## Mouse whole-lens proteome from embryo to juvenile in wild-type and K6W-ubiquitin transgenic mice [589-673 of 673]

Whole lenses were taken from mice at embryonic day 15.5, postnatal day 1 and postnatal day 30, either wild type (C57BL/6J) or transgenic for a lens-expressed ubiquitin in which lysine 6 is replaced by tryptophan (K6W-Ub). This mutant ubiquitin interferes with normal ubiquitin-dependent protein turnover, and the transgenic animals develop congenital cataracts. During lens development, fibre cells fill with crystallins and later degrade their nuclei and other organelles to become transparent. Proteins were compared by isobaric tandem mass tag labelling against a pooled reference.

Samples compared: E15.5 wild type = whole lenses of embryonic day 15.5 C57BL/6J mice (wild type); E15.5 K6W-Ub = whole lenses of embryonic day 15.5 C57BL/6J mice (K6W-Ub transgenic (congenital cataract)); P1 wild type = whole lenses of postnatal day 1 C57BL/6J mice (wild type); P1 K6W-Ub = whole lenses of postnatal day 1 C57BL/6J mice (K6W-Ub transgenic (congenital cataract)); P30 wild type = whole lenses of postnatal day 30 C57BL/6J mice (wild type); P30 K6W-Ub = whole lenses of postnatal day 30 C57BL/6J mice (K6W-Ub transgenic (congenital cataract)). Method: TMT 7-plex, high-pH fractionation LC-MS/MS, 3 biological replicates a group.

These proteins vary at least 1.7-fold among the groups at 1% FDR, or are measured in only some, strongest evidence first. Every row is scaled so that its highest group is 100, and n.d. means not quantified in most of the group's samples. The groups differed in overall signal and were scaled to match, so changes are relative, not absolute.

| gene | name | E15.5 wild type | E15.5 K6W-Ub | P1 wild type | P1 K6W-Ub | P30 wild type | P30 K6W-Ub |
| --- | --- | --- | --- | --- | --- | --- | --- |
| Rbm39 | RNA-binding protein 39 | 78 | 100 | 67 | 63 | 48 | 68 |
| Eif2b2 | Translation initiation factor eIF2B subunit beta | 46 | 46 | 48 | 49 | 100 | 67 |
| Tomm70 | Mitochondrial import receptor subunit TOM70 | 100 | 97 | 80 | 86 | 58 | 62 |
| Clip2 | CAP-Gly domain-containing linker protein 2 | 56 | 57 | 61 | 68 | 100 | 86 |
| Vapa | Vesicle-associated membrane protein-associated protein A | 94 | 100 | 95 | 95 | 55 | 81 |
| Shc1 | SHC-transforming protein 1 | 66 | 57 | 92 | 59 | 100 | 81 |
| Ypel5 | Protein yippee-like 5 | 51 | 65 | 58 | 77 | 100 | 74 |
| Dynlrb1 | Dynein light chain roadblock-type 1 | 60 | 57 | 66 | 62 | 94 | 100 |
| Eefsec | Selenocysteine-specific elongation factor | 64 | 63 | 64 | 55 | 100 | 72 |
| Psmd9 | 26S proteasome non-ATPase regulatory subunit 9 | 63 | 57 | 70 | 72 | 100 | 93 |
| Rpl37a | Large ribosomal subunit protein eL43 | 87 | 99 | 100 | 87 | 67 | 52 |
| Col4a1 | Collagen alpha-1(IV) chain | 54 | 47 | 47 | 51 | 68 | 100 |
| Rpl31 | Large ribosomal subunit protein eL31 | 79 | 91 | 100 | 72 | 88 | 48 |
| Dpysl5 | Dihydropyrimidinase-related protein 5 | 52 | 57 | 56 | 65 | 74 | 100 |
| Dek | Protein DEK | 100 | 96 | 64 | 63 | 74 | 48 |
| Sf3a3 | Splicing factor 3A subunit 3 | 82 | 100 | 68 | 74 | 57 | 59 |
| Hnrnpc | Heterogeneous nuclear ribonucleoproteins C1/C2 | 91 | 100 | 65 | 85 | 55 | 57 |
| Mvp | Major vault protein | 49 | 47 | 55 | 69 | 89 | 100 |
| Itsn1 | Intersectin-1 | 98 | 100 | 82 | 80 | 57 | 67 |
| Tmsb4x | Thymosin beta-4 | 82 | 71 | 98 | 100 | 50 | 71 |
| Chka | Choline kinase alpha | 55 | 80 | 68 | 100 | 72 | 81 |
| Gm2a | Ganglioside GM2 activator | 56 | 61 | 69 | 100 | 52 | 99 |
| Osgep | tRNA N6-adenosine threonylcarbamoyltransferase | 61 | 51 | 69 | 58 | 100 | 67 |
| Hadhb | Trifunctional enzyme subunit beta, mitochondrial | 100 | 98 | 82 | 89 | 55 | 67 |
| Ndufa7 | NADH dehydrogenase [ubiquinone] 1 alpha subcomplex subunit 7 | 100 | 91 | 83 | 86 | 55 | 56 |
| Cox17 | Cytochrome c oxidase copper chaperone | 100 | 79 | 73 | 64 | 55 | 57 |
| Myo1b | Unconventional myosin-Ib | 66 | 59 | 86 | 58 | 100 | 89 |
| Srpra | Signal recognition particle receptor subunit alpha | 100 | 87 | 72 | 86 | 54 | 66 |
| Psip1 | PC4 and SFRS1-interacting protein | 100 | 87 | 61 | 71 | 55 | 58 |
| Rpl24 | Large ribosomal subunit protein eL24 | 100 | 92 | 97 | 64 | 76 | 47 |
| Gsta4 | Glutathione S-transferase A4 | 52 | 49 | 58 | 76 | 81 | 100 |
| Rpl28 | Large ribosomal subunit protein eL28 | 88 | 93 | 100 | 79 | 66 | 54 |
| Pef1 | Peflin | 57 | 63 | 70 | 79 | 59 | 100 |
| Dnajc8 | DnaJ homolog subfamily C member 8 | 100 | 90 | 60 | 67 | 53 | 60 |
| Hmgcs1 | Hydroxymethylglutaryl-CoA synthase, cytoplasmic | 100 | 85 | 52 | 69 | 56 | 70 |
| Pcmt1 | Protein-L-isoaspartate(D-aspartate) O-methyltransferase | 60 | 53 | 68 | 73 | 79 | 100 |
| Psmd5 | 26S proteasome non-ATPase regulatory subunit 5 | 56 | 54 | 68 | 61 | 89 | 100 |
| Smap | Small acidic protein | 100 | 88 | 69 | 76 | 53 | 51 |
| Spcs2 | Signal peptidase complex subunit 2 | 98 | 100 | 91 | 93 | 54 | 82 |
| Zbtb8os | Protein archease | 60 | 54 | 77 | 72 | 100 | 91 |
| Tbcel | Tubulin-specific chaperone cofactor E-like protein | 58 | 56 | 67 | 61 | 100 | 83 |
| Tmem40 | Transmembrane protein 40 | 81 | 63 | 100 | 78 | 65 | 52 |
| Mettl1 | tRNA (guanine-N(7)-)-methyltransferase | 63 | 50 | 62 | 56 | 100 | 55 |
| Vit | Vitrin | 57 | 58 | 84 | 100 | 66 | 66 |
| Mcm5 | DNA replication licensing factor MCM5 | 100 | 92 | 62 | 65 | 68 | 57 |
| Spag7 | Sperm-associated antigen 7 | 100 | 99 | 57 | 62 | 63 | 58 |
| Rida | 2-iminobutanoate/2-iminopropanoate deaminase | 64 | 52 | 76 | 69 | 92 | 100 |
| Rps16 | Small ribosomal subunit protein uS9 | 100 | 94 | 85 | 79 | 70 | 52 |
| Acin1 | Apoptotic chromatin condensation inducer in the nucleus | 86 | 100 | 56 | 77 | 60 | 78 |
| Rpl17/Tln2 | Large ribosomal subunit protein uL22 | 100 | 97 | 96 | 81 | 96 | 56 |
| Apip | Methylthioribulose-1-phosphate dehydratase | 69 | 57 | 86 | 54 | 98 | 100 |
| Tpm2/Tpm3/Tpm1 | Tropomyosin beta chain | 96 | 100 | 73 | 73 | 56 | 82 |
| Ppm1g | Protein phosphatase 1G | 93 | 100 | 64 | 70 | 65 | 57 |
| Sf3b4 | Splicing factor 3B subunit 4 | 68 | 100 | 52 | 74 | 74 | 64 |
| Cstf1 | Cleavage stimulation factor subunit 1 | 56 | 78 | 58 | 61 | 100 | 67 |
| Casp3 | Caspase-3 | 100 | 94 | 62 | 80 | 57 | 64 |
| Rpl32 | Large ribosomal subunit protein eL32 | 80 | 85 | 100 | 73 | 65 | 53 |
| Lmnb1 | Lamin-B1 | 93 | 100 | 54 | 69 | 64 | 60 |
| Rbm8a | RNA-binding protein 8A | 67 | 73 | 53 | 62 | 100 | 78 |
| Hnrnpa3 | Heterogeneous nuclear ribonucleoprotein A3 | 99 | 100 | 82 | 94 | 56 | 54 |
| Trip13 | Pachytene checkpoint protein 2 homolog | 100 | 88 | 65 | 62 | 70 | 56 |
| Nucb2 | Nucleobindin-2 | 62 | 100 | 52 | 94 | 55 | 61 |
| Rps25 | Small ribosomal subunit protein eS25 | 100 | 96 | 79 | 77 | 67 | 57 |
| Lmnb2 | Lamin-B2 | 70 | 68 | 55 | 63 | 100 | 71 |
| Smarca4 | SWI/SNF-related matrix-associated actin-dependent regulator of chromatin subfamily A member 4 | 78 | 100 | 64 | 68 | 75 | 55 |
| Ppp1ca | Serine/threonine-protein phosphatase PP1-alpha catalytic subunit | 88 | 100 | 74 | 83 | 56 | 63 |
| Aagab | Alpha- and gamma-adaptin-binding protein p34 | 62 | 57 | 76 | 75 | 81 | 100 |
| Cox6c | Cytochrome c oxidase subunit 6C | 95 | 98 | 99 | 100 | 55 | 90 |
| Armc6 | Armadillo repeat-containing protein 6 | 62 | 62 | 62 | 53 | 100 | 83 |
| Kpna4/Kpna3 | Importin subunit alpha-3 | 56 | 60 | 70 | 66 | 100 | 84 |
| Slc25a4/Slc25a5 | ADP/ATP translocase 1 | 99 | 100 | 96 | 99 | 56 | 70 |
| Tubb3/Tubb6 | Tubulin beta-3 chain | 59 | 67 | 59 | 55 | 92 | 100 |
| Fam91a1 | Protein FAM91A1 | 55 | 67 | 70 | 69 | 100 | 84 |
| Wfs1 | Wolframin | 66 | 70 | 67 | 100 | 60 | 54 |
| Fam210b | Protein FAM210B, mitochondrial | 57 | 74 | 80 | 84 | 100 | 88 |
| Rpl23a | Large ribosomal subunit protein uL23 | 91 | 92 | 100 | 71 | 89 | 54 |
| Smarcc2 | SWI/SNF complex subunit SMARCC2 | 60 | 73 | 55 | 55 | 100 | 81 |
| Erc1 | ELKS/Rab6-interacting/CAST family member 1 | 91 | 100 | 66 | 83 | 64 | 58 |
| Supt6h | Transcription elongation factor SPT6 | 71 | 90 | 55 | 77 | 100 | 70 |
| Snrpd2 | Small nuclear ribonucleoprotein Sm D2 | 98 | 100 | 70 | 86 | 57 | 84 |
| Tpm4 | Tropomyosin alpha-4 chain | 87 | 100 | 68 | 88 | 56 | 89 |
| Abi2 | Abl interactor 2 | 62 | 57 | 66 | 65 | 91 | 100 |
| Hif1an | Hypoxia-inducible factor 1-alpha inhibitor | 90 | 100 | 66 | 78 | 68 | 56 |
| Pdcd4 | Programmed cell death protein 4 | 85 | 100 | 81 | 72 | 57 | 74 |
| Lamp1 | Lysosome-associated membrane glycoprotein 1 | 84 | 82 | 73 | 100 | 58 | 60 |